Proteome of human HepG2 hepatoma cells after 6 h of interleukin-6, acetaminophen, diclofenac or their combinations

HepG2 cells, a human hepatoma line that keeps many hepatocyte functions, were exposed for 6 h to DMSO vehicle, interleukin-6, acetaminophen, diclofenac, or interleukin-6 together with either drug. Interleukin-6 signals through STAT3 to induce acute phase proteins in liver cells, including the iron regulator hepcidin. Diclofenac and acetaminophen are non-opioid analgesics used for cancer-related pain, and the study asks how they change the cytokine response. It reports that both drugs dampen the interleukin-6 driven acute phase response but, unlike their usual anti-inflammatory picture, amplify hepcidin expression in these cells.

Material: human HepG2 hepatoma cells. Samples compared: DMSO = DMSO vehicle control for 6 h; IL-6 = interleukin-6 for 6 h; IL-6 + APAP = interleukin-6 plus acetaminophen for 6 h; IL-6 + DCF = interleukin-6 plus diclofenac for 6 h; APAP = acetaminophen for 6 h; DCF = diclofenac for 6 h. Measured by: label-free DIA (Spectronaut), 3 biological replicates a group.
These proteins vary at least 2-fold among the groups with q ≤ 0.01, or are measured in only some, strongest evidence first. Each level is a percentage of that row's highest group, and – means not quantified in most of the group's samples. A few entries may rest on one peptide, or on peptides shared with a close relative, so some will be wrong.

gene	accession	protein	DMSO	IL-6	IL-6 + APAP	IL-6 + DCF	APAP	DCF
GDF15	Q99988	Growth/differentiation factor 15	6	6	81	81	100	77
ENC1	O14682	Ectoderm-neural cortex protein 1	6	10	86	5	100	5
TMBIM6	P55061	Bax inhibitor 1	77	63	62	2	100	2
CCN2	P29279	CCN family member 2	19	25	96	13	100	12
TRIB3	Q96RU7	Tribbles homolog 3	9	9	8	100	9	95
CYBA	P13498	Cytochrome b-245 light chain	94	100	89	7	73	8
SERPINE1	P05121	Plasminogen activator inhibitor 1	15	17	96	30	100	27
CDKN1A	P38936	Cyclin-dependent kinase inhibitor 1	31	23	100	16	89	14
JUN	P05412	Transcription factor Jun	15	12	84	93	84	100
COL2A1	P02458	Collagen alpha-1(II) chain	100	100	46	21	45	19
SERPINI1	Q99574	Neuroserpin	50	40	95	18	100	15
MIXL1	Q9H2W2	Homeobox protein MIXL1	15	15	71	16	100	20
MIDN	Q504T8	Midnolin	–	12	100	22	86	18
CEBPB	P17676	CCAAT/enhancer-binding protein beta	20	20	73	100	65	98
PCSK9	Q8NBP7	Proprotein convertase subtilisin/kexin type 9	65	60	96	30	100	30
BRD2	P25440	Bromodomain-containing protein 2	45	34	99	39	100	39
PCK1	P35558	Phosphoenolpyruvate carboxykinase, cytosolic [GTP]	25	22	100	43	91	40
UBD	O15205	Ubiquitin D	76	100	20	12	10	12
SERPINA3	P01011	Alpha-1-antichymotrypsin	33	100	42	53	31	24
SLC35D2	Q76EJ3	Nucleotide sugar transporter SLC35D2	87	100	79	7	64	12
CHCHD2	Q9Y6H1	Coiled-coil-helix-coiled-coil-helix domain-containing protein 2	77	70	92	28	100	28
JUNB	P17275	Transcription factor JunB	–	20	100	36	76	26
SCD	O00767	Stearoyl-CoA desaturase	100	93	92	39	98	37
IFRD1	O00458	Interferon-related developmental regulator 1	26	28	37	100	40	93
SLC35E1	Q96K37	Solute carrier family 35 member E1	94	100	95	25	87	28
USP18	Q9UMW8	Ubl carboxyl-terminal hydrolase 18	96	100	38	20	31	7
ZNF703	Q9H7S9	Zinc finger protein 703	42	38	95	28	100	20
FADS1	O60427	Acyl-CoA (8-3)-desaturase	94	100	70	38	73	34
JUND	P17535	Transcription factor JunD	33	30	100	53	99	49
BNIP3	Q12983	BCL2/adenovirus E1B 19 kDa protein-interacting protein 3	96	100	50	23	40	19
DDIT4	Q9NX09	DNA damage-inducible transcript 4 protein	–	–	28	100	23	85
FN1	P02751	Fibronectin	86	100	69	42	70	36
BAIAP2	Q9UQB8	BAR/IMD domain-containing adapter protein 2	47	43	100	41	99	41
PTPRF	P10586	Receptor-type tyrosine-protein phosphatase F	100	98	73	40	73	39
FAM53C	Q9NYF3	Protein FAM53C	33	29	75	31	100	25
SARAF	Q96BY9	Store-operated calcium entry-associated regulatory factor	100	85	90	28	76	18
HMGCR	P04035	3-hydroxy-3-methylglutaryl-coenzyme A reductase	40	38	100	76	100	73
RSRP1	Q9BUV0	Arginine/serine-rich protein 1	36	24	100	–	87	–
IER3	P46695	Radiation-inducible immediate-early gene IEX-1	–	–	19	100	18	72
MAP1LC3B2/MAP1LC3B	A6NCE7	Microtubule-associated protein 1 light chain 3 beta 2	47	41	100	49	99	47
NFIL3	Q16649	Nuclear factor interleukin-3-regulated protein	34	39	53	100	55	91
RHOB	P62745	Rho-related GTP-binding protein RhoB	38	41	94	59	100	60
INHBE	P58166	Inhibin beta E chain	–	38	–	100	20	84
AGT	P01019	Angiotensinogen	85	91	100	53	96	44
PNPLA2	Q96AD5	Patatin-like phospholipase domain-containing protein 2	41	35	91	43	100	36
SLC20A1	Q8WUM9	Sodium-dependent phosphate transporter 1	32	28	89	43	100	41
XBP1	P17861	X-box-binding protein 1	–	11	–	100	–	80
SLC13A3	Q8WWT9	Na(+)/dicarboxylate cotransporter 3	100	78	70	18	49	–
CEMIP	Q8WUJ3	Cell migration-inducing and hyaluronan-binding protein	–	20	85	23	100	23
GPAM	Q9HCL2	Glycerol-3-phosphate acyltransferase 1, mitochondrial	89	100	27	69	21	62
CEBPD	P49716	CCAAT/enhancer-binding protein delta	38	56	25	100	21	68
PLCXD1	Q9NUJ7	PI-PLC X domain-containing protein 1	89	100	79	39	77	35
ELL2	O00472	RNA polymerase II elongation factor ELL2	96	100	68	39	69	37
FOS	P01100	Protein c-Fos	–	–	100	9	47	–
SQSTM1	Q13501	Sequestosome-1	40	41	94	100	88	90
SDC4	P31431	Syndecan-4	72	70	100	38	90	36
SERPINA5	P05154	Plasma serine protease inhibitor	93	100	64	44	62	40
SH3BP5L	Q7L8J4	SH3 domain-binding protein 5-like	94	100	19	29	26	22
NR0B2	Q15466	Nuclear receptor subfamily 0 group B member 2	11	24	91	16	100	13
ALAS1	P13196	5-aminolevulinate synthase, non-specific, mitochondrial	62	62	98	38	100	44
ZFP36L2	P47974	mRNA decay activator protein ZFP36L2	41	38	98	76	100	81
PEDS1	A5PLL7	Plasmanylethanolamine desaturase 1	50	64	85	31	100	22
C3	P01024	Complement C3	92	100	64	49	64	47
CLK1	P49759	Dual specificity protein kinase CLK1	43	41	100	47	100	44
SLC25A46	Q96AG3	Mitochondrial outer membrane protein SLC25A46	97	100	88	34	51	8
MCL1	Q07820	Induced myeloid leukemia cell differentiation protein Mcl-1	39	39	97	72	100	55
RFFL	Q8WZ73	E3 ubiquitin-protein ligase rififylin	76	82	60	100	24	77
KLF13	Q9Y2Y9	Krueppel-like factor 13	100	95	37	46	15	38
FOSL2	P15408	Fos-related antigen 2	17	22	100	67	73	47
TSPYL4	Q9UJ04	Testis-specific Y-encoded-like protein 4	77	100	26	40	11	26
MATN3	O15232	Matrilin-3	57	100	51	36	46	24
AMER1	Q5JTC6	APC membrane recruitment protein 1	100	82	19	–	16	25
ZFP36L1	Q07352	mRNA decay activator protein ZFP36L1	41	37	94	88	100	77
DSP	P15924	Desmoplakin	62	100	40	63	43	60
TGFBR2	P37173	TGF-beta receptor type-2	84	100	42	64	42	63
VWA1	Q6PCB0	von Willebrand factor A domain-containing protein 1	83	100	67	32	65	31
SAPCD2	Q86UD0	Suppressor APC domain-containing protein 2	100	94	83	37	85	35
CNNM4	Q6P4Q7	Metal transporter CNNM4	47	43	92	43	100	43
DUSP6	Q16828	Dual specificity protein phosphatase 6	71	100	51	28	53	26
GRN	P28799	Progranulin	100	89	94	35	90	32
FBLN1	P23142	Fibulin-1	100	98	97	45	89	44
LIME1	Q9H400	Lck-interacting transmembrane adapter 1	87	100	33	34	27	17
ADGRG1	Q9Y653	Adhesion G-protein coupled receptor G1	56	55	17	100	49	83
MRFAP1	Q9Y605	MORF4 family-associated protein 1	100	71	45	29	24	21
TPRN	Q4KMQ1	Taperin	77	81	99	52	100	44
PLK1	P53350	Serine/threonine-protein kinase PLK1	94	100	54	64	49	69
CKS2	P33552	Cyclin-dependent kinases regulatory subunit 2	100	82	82	39	82	37
PCLAF	Q15004	PCNA-associated factor	100	89	69	38	70	39
CREB3L3	Q68CJ9	Cyclic AMP-responsive element-binding protein 3-like protein 3	100	96	53	49	24	43
CSRP2	Q16527	Cysteine and glycine-rich protein 2	42	37	100	36	85	39
TYMS	P04818	Thymidylate synthase	100	97	85	53	87	49
KLB	Q86Z14	Beta-klotho	83	100	54	48	54	46
TSTD2	Q5T7W7	Thiosulfate sulfurtransferase/rhodanese-like domain-containing protein 2	100	94	41	98	26	71
LGR5	O75473	Leucine-rich repeat-containing G-protein coupled receptor 5	64	100	28	40	25	23
TUFT1	Q9NNX1	Tuftelin	27	22	100	44	82	46
RABAC1	Q9UI14	Prenylated Rab acceptor protein 1	100	96	97	41	98	36
SYDE1	Q6ZW31	Rho GTPase-activating protein SYDE1	56	100	23	–	28	65
SHQ1	Q6PI26	Protein SHQ1 homolog	100	76	24	67	19	33
PTTG1/PTTG2	O95997	Securin	100	77	70	27	86	26
PARP4	Q9UKK3	Protein mono-ADP-ribosyltransferase PARP4	100	95	73	53	75	45
SMOC1	Q9H4F8	SPARC-related modular calcium-binding protein 1	93	100	69	42	75	42
TXNIP	Q9H3M7	Thioredoxin-interacting protein	100	52	–	24	–	20
VASN	Q6EMK4	Vasorin	76	78	94	45	100	42
HSPG2	P98160	Basement membrane-specific heparan sulfate proteoglycan core protein	68	100	57	45	58	41
TRIM26	Q12899	Tripartite motif-containing protein 26	100	94	77	50	72	49
KLF3	P57682	Krueppel-like factor 3	80	100	46	37	29	46
SLC25A25	Q6KCM7	Mitochondrial adenyl nucleotide antiporter SLC25A25	43	47	87	100	80	87
CIDEB	Q9UHD4	Lipid transferase CIDEB	93	100	80	34	90	35
CDC20	Q12834	Cell division cycle protein 20 homolog	100	97	56	44	51	47
SLC9A1	P19634	Sodium/hydrogen exchanger 1	43	40	100	37	80	36
THBS1	P07996	Thrombospondin-1	51	61	96	52	100	46
SESN2	P58004	Sestrin-2	48	44	100	70	84	68
HHEX	Q03014	Hematopoietically-expressed homeobox protein HHEX	84	100	76	37	60	46
UBE2C	O00762	Ubiquitin-conjugating enzyme E2 C	100	97	55	42	41	45
ENDOG	Q14249	Endonuclease G, mitochondrial	94	89	98	47	100	45
FAM199X	Q6PEV8	Protein FAM199X	55	40	100	14	85	–
SERF2	P84101	Small EDRK-rich factor 2	100	92	80	46	82	50
APP	P05067	Amyloid-beta precursor protein	100	84	75	46	75	33
PHYH	O14832	Phytanoyl-CoA dioxygenase, peroxisomal	100	94	59	43	65	41
SAGE1	Q9NXZ1	Sarcoma antigen 1	–	–	–	100	16	34
CAVIN1	Q6NZI2	Caveolae-associated protein 1	91	100	79	33	78	30
PTPRS	Q13332	Receptor-type tyrosine-protein phosphatase S	100	71	51	37	54	24
TNRC18	O15417	Trinucleotide repeat-containing gene 18 protein	100	97	58	50	43	55
PITX1	P78337	Pituitary homeobox 1	100	78	58	44	33	56
TRPC4AP	Q8TEL6	Short transient receptor potential channel 4-associated protein	89	100	71	48	69	45
CHCHD1	Q96BP2	Small ribosomal subunit protein mS37	100	84	96	48	92	55
PIK3R3	Q92569	Phosphatidylinositol 3-kinase regulatory subunit gamma	100	98	84	–	79	22
COCH	O43405	Cochlin	98	100	60	30	59	30
ERF	P50548	ETS domain-containing transcription factor ERF	89	100	98	48	89	49
GJB1	P08034	Gap junction beta-1 protein	85	100	55	55	37	42
CDK4	P11802	Cyclin-dependent kinase 4	95	100	66	43	56	46
SPPL2B	Q8TCT7	Signal peptide peptidase-like 2B	89	100	55	50	49	24
SMLR1	H3BR10	Small leucine-rich protein 1	100	93	87	33	45	35
CNK3/IPCEF1/CNKSR3	G9CGD6	CNK3/IPCEF1 fusion protein	100	91	80	29	73	36
ZFX	P17010	Zinc finger X-chromosomal protein	74	71	49	100	47	97
CLU	P10909	Clusterin	74	69	100	44	88	40
SINHCAF	Q9NP50	SIN3-HDAC complex-associated factor	99	100	49	69	37	72
ACVR1B	P36896	Activin receptor type-1B	100	97	38	73	23	53
HAPSTR1	Q14CZ0	HUWE1-associated protein modifying stress responses 1	71	72	90	–	100	29
UBE2S	Q16763	Ubiquitin-conjugating enzyme E2 S	70	67	100	44	97	46
FZD5	Q13467	Frizzled-5	69	72	96	50	100	42
KCTD5	Q9NXV2	BTB/POZ domain-containing protein KCTD5	94	93	100	49	93	44
FYTTD1	Q96QD9	UAP56-interacting factor	100	92	44	99	35	82
PHLDA3	Q9Y5J5	Pleckstrin homology-like domain family A member 3	100	97	72	37	73	45
ATF6	P18850	Cyclic AMP-dependent transcription factor ATF-6 alpha	50	48	45	100	43	92
PJA2	O43164	E3 ubiquitin-protein ligase Praja-2	100	86	48	34	39	33
ORM1	P02763	Alpha-1-acid glycoprotein 1	100	99	74	22	58	27
SEMA7A	O75326	Semaphorin-7A	53	59	100	41	83	38
PRDM2	Q13029	PR domain zinc finger protein 2	51	100	30	60	21	29
COL9A3	Q14050	Collagen alpha-3(IX) chain	74	100	58	24	51	22
MYC	P01106	Myc proto-oncogene protein	25	31	38	100	38	86
GATA6	Q92908	Transcription factor GATA-6	100	87	61	39	69	46
RFX7	Q2KHR2	DNA-binding protein RFX7	100	92	69	47	60	41
NTHL1	P78549	Endonuclease III-like protein 1	81	100	52	81	42	79
PNPLA3	Q9NST1	1-acylglycerol-3-phosphate O-acyltransferase PNPLA3	53	38	87	–	100	25
NPNT	Q6UXI9	Nephronectin	78	100	63	45	70	50
MYRF	Q9Y2G1	Myelin regulatory factor	87	100	54	60	50	27
TINAGL1	Q9GZM7	Tubulointerstitial nephritis antigen-like	50	100	43	51	48	34
GM2A	P17900	Ganglioside GM2 activator	100	99	92	42	75	40
PKN3	Q6P5Z2	Serine/threonine-protein kinase N3	97	100	40	59	41	74
MDK	P21741	Midkine	100	96	84	48	79	53
CPB2	Q96IY4	Carboxypeptidase B2	78	100	74	37	81	28
ERBB3	P21860	Receptor tyrosine-protein kinase erbB-3	100	96	85	39	76	49
PRR11	Q96HE9	Proline-rich protein 11	100	98	58	47	53	50
MPV17L2	Q567V2	Mpv17-like protein 2	77	72	95	38	100	41
ARSK	Q6UWY0	Arylsulfatase K	60	75	100	31	84	39
FGFRL1	Q8N441	Fibroblast growth factor receptor-like 1	100	96	86	56	74	27
EFNA1	P20827	Ephrin-A1	97	100	44	63	46	44
HPN	P05981	Serine protease hepsin	100	90	75	52	75	49
ETV3	P41162	ETS translocation variant 3	100	91	58	53	45	31
ASF1B	Q9NVP2	Histone chaperone ASF1B	87	82	100	58	94	46
SVBP	Q8N300	Small vasohibin-binding protein	90	100	49	53	45	34
SLC7A2	P52569	Cationic amino acid transporter 2	94	100	81	43	67	41
BUB1	O43683	Mitotic checkpoint serine/threonine-protein kinase BUB1	100	88	55	50	47	53
TGFBR3	Q03167	Transforming growth factor beta receptor type 3	77	100	66	50	62	48
TUBE1	Q9UJT0	Tubulin epsilon chain	52	45	65	100	56	94
RARRES2	Q99969	Retinoic acid receptor responder protein 2	90	100	74	44	50	42
DIAPH3	Q9NSV4	Protein diaphanous homolog 3	93	100	91	47	63	34
PET100	P0DJ07	Protein PET100 homolog, mitochondrial	87	100	99	71	85	28
SIK1	P57059	Serine/threonine-protein kinase SIK1	–	–	28	84	–	100
SLC25A30	Q5SVS4	Kidney mitochondrial carrier protein 1	100	84	100	56	92	45
DCDC2	Q9UHG0	Doublecortin domain-containing protein 2	95	100	72	54	57	49
MINDY1	Q8N5J2	Ubiquitin carboxyl-terminal hydrolase MINDY-1	100	91	93	35	71	63
ITM2C	Q9NQX7	Integral membrane protein 2C	100	82	70	53	90	46
FBXO5	Q9UKT4	F-box only protein 5	100	79	59	–	66	32
GPRC5C	Q9NQ84	G-protein coupled receptor family C group 5 member C	100	97	70	78	46	68
FST	P19883	Follistatin	69	100	41	62	31	58
CARD10	Q9BWT7	Caspase recruitment domain-containing protein 10	83	100	55	45	40	46
FANCD2	Q9BXW9	Fanconi anemia group D2 protein	100	97	88	48	80	57
CPEB4	Q17RY0	Cytoplasmic polyadenylation element-binding protein 4	35	35	90	57	100	38
C1orf115	Q9H7X2	Required for drug-induced death protein 1	100	97	65	36	41	36
RBIS	Q8N0T1	Ribosomal biogenesis factor	90	100	51	41	69	51
OTX1	P32242	Homeobox protein OTX1	77	100	46	84	59	86
SMIM26	A0A096LP01	Small integral membrane protein 26	100	93	82	48	42	35
IFNGR1	P15260	Interferon gamma receptor 1	84	100	49	78	40	59
CDC6	Q99741	Cell division control protein 6 homolog	95	100	61	–	–	35
ZFYVE21	Q9BQ24	Zinc finger FYVE domain-containing protein 21	92	100	91	63	84	43
B4GALT5	O43286	Beta-1,4-galactosyltransferase 5	99	100	54	76	45	58
DESI2	Q9BSY9	Deubiquitinase DESI2	100	85	84	–	65	34
ADIPOR1	Q96A54	Adiponectin receptor protein 1	79	88	100	34	42	35
SLC25A33	Q9BSK2	Solute carrier family 25 member 33	52	63	83	49	100	54
ATF3	P18847	Cyclic AMP-dependent transcription factor ATF-3	–	–	97	50	100	37
PHLPP1	O60346	PH domain leucine-rich repeat-containing protein phosphatase 1	97	100	72	55	72	48
BCL2L11	O43521	Bcl-2-like protein 11	98	65	100	50	93	47
ITM2B	Q9Y287	Integral membrane protein 2B	98	100	66	48	67	37
RIPK4	P57078	Receptor-interacting serine/threonine-protein kinase 4	74	100	39	54	49	42
ANTXR1	Q9H6X2	Anthrax toxin receptor 1	84	100	60	–	37	49
ITGB3BP	Q13352	Centromere protein R	100	95	74	–	37	41
WEE1	P30291	Wee1-like protein kinase	93	100	60	51	63	49
CD7	P09564	T-cell antigen CD7	100	90	75	36	42	47
CLSPN	Q9HAW4	Claspin	100	90	43	77	48	91
SEZ6L2	Q6UXD5	Seizure 6-like protein 2	100	69	52	46	47	39
SNX10	Q9Y5X0	Sorting nexin-10	99	100	48	34	54	35
GPCPD1	Q9NPB8	Glycerophosphocholine phosphodiesterase GPCPD1	48	44	64	100	50	98
DCAF13	Q9NV06	DDB1- and CUL4-associated factor 13	65	100	63	64	43	47
CYP8B1	Q9UNU6	7-alpha-hydroxycholest-4-en-3-one 12-alpha-hydroxylase	48	100	56	39	42	52
CNOT8	Q9UFF9	CCR4-NOT transcription complex subunit 8	94	100	72	67	65	42
TOR4A	Q9NXH8	Torsin-4A	85	100	87	46	84	43
ERN1	O75460	Serine/threonine-protein kinase/endoribonuclease IRE1	55	34	79	67	100	64
ANAPC11	Q9NYG5	Anaphase-promoting complex subunit 11	100	81	65	52	84	43
OAS1	P00973	2'-5'-oligoadenylate synthase 1	96	100	55	55	42	42
SERPINA4	P29622	Kallistatin	100	96	55	47	52	47
IL6ST	P40189	Interleukin-6 receptor subunit beta	80	100	52	57	40	49
RHBDD2	Q6NTF9	Rhomboid domain-containing protein 2	56	100	74	45	51	46
USP1	O94782	Ubiquitin carboxyl-terminal hydrolase 1	100	89	73	54	70	47
ZNF444	Q8N0Y2	Zinc finger protein 444	91	100	35	75	39	76
KLHL42	Q9P2K6	Kelch-like protein 42	100	63	50	38	40	42
STC2	O76061	Stanniocalcin-2	41	40	45	100	41	86
FGFR1	P11362	Fibroblast growth factor receptor 1	93	100	84	55	89	41
SPAG1	Q07617	Sperm-associated antigen 1	100	97	97	85	43	78
XRCC4	Q13426	DNA repair protein XRCC4	99	100	85	52	79	47
CREG1	O75629	Protein CREG1	81	100	43	87	41	57
CFLAR	O15519	CASP8 and FADD-like apoptosis regulator	97	100	44	–	45	–
ARC	Q7LC44	Activity-regulated cytoskeleton-associated protein	–	–	100	–	49	–
WDR46	O15213	WD repeat-containing protein 46	70	100	72	87	46	66
ZSCAN25	Q6NSZ9	Zinc finger and SCAN domain-containing protein 25	100	87	60	79	48	80
BMPR1A	P36894	Bone morphogenetic protein receptor type-1A	85	100	41	40	39	44
AZGP1	P25311	Zinc-alpha-2-glycoprotein	100	99	93	46	97	40
EGR1	P18146	Early growth response protein 1	–	–	44	85	42	100
KLHL7	Q8IXQ5	Kelch-like protein 7	68	100	73	40	62	49
TNFRSF10A	O00220	Tumor necrosis factor receptor superfamily member 10A	85	63	48	100	41	81
SNX14	Q9Y5W7	Sorting nexin-14	97	100	80	50	71	41
GNA12	Q03113	Guanine nucleotide-binding protein subunit alpha-12	100	81	61	68	60	39
PER1	O15534	Period circadian protein homolog 1	–	56	94	51	100	41
TSR2	Q969E8	Pre-rRNA-processing protein TSR2 homolog	90	100	47	74	42	80
UTP18	Q9Y5J1	U3 small nucleolar RNA-associated protein 18 homolog	69	100	71	77	47	56
CCDC138	Q96M89	Coiled-coil domain-containing protein 138	69	100	62	92	43	69
CDC25C	P30307	M-phase inducer phosphatase 3	100	83	50	49	47	49
LRMDA	Q9H2I8	Leucine-rich melanocyte differentiation-associated protein	93	97	84	100	87	44
DOHH	Q9BU89	Deoxyhypusine hydroxylase	90	100	56	68	43	49
DSC2	Q02487	Desmocollin-2	85	100	48	69	51	56
UTP4	Q969X6	U3 small nucleolar RNA-associated protein 4 homolog	69	100	69	83	49	62
IGDCC3	Q8IVU1	Immunoglobulin superfamily DCC subclass member 3	100	91	66	48	56	49
UTP6	Q9NYH9	U3 small nucleolar RNA-associated protein 6 homolog	69	100	75	79	48	58
ATXN1L	P0C7T5	Ataxin-1-like	100	76	79	70	56	45
CPTP	Q5TA50	Ceramide-1-phosphate transfer protein	100	77	75	60	86	48
CENPN	Q96H22	Centromere protein N	100	76	57	48	64	56
CCNE1	P24864	G1/S-specific cyclin-E1	64	50	97	58	100	50
RFWD3	Q6PCD5	E3 ubiquitin-protein ligase RFWD3	91	100	65	72	47	57
TTC21B	Q7Z4L5	Tetratricopeptide repeat protein 21B	94	100	75	45	49	47

Diclofenac-containing groups share a set of stress-response proteins, including TRIB3, DDIT4, CEBPB and IFRD1, and show sharp falls in TMBIM6 and CYBA. Acetaminophen-containing groups instead rise in ENC1, CCN2, SERPINE1 and CDKN1A, while GDF15 and JUN rise with either drug. The acute phase protein SERPINA3 peaks with interleukin-6 alone and is lower when either drug is added.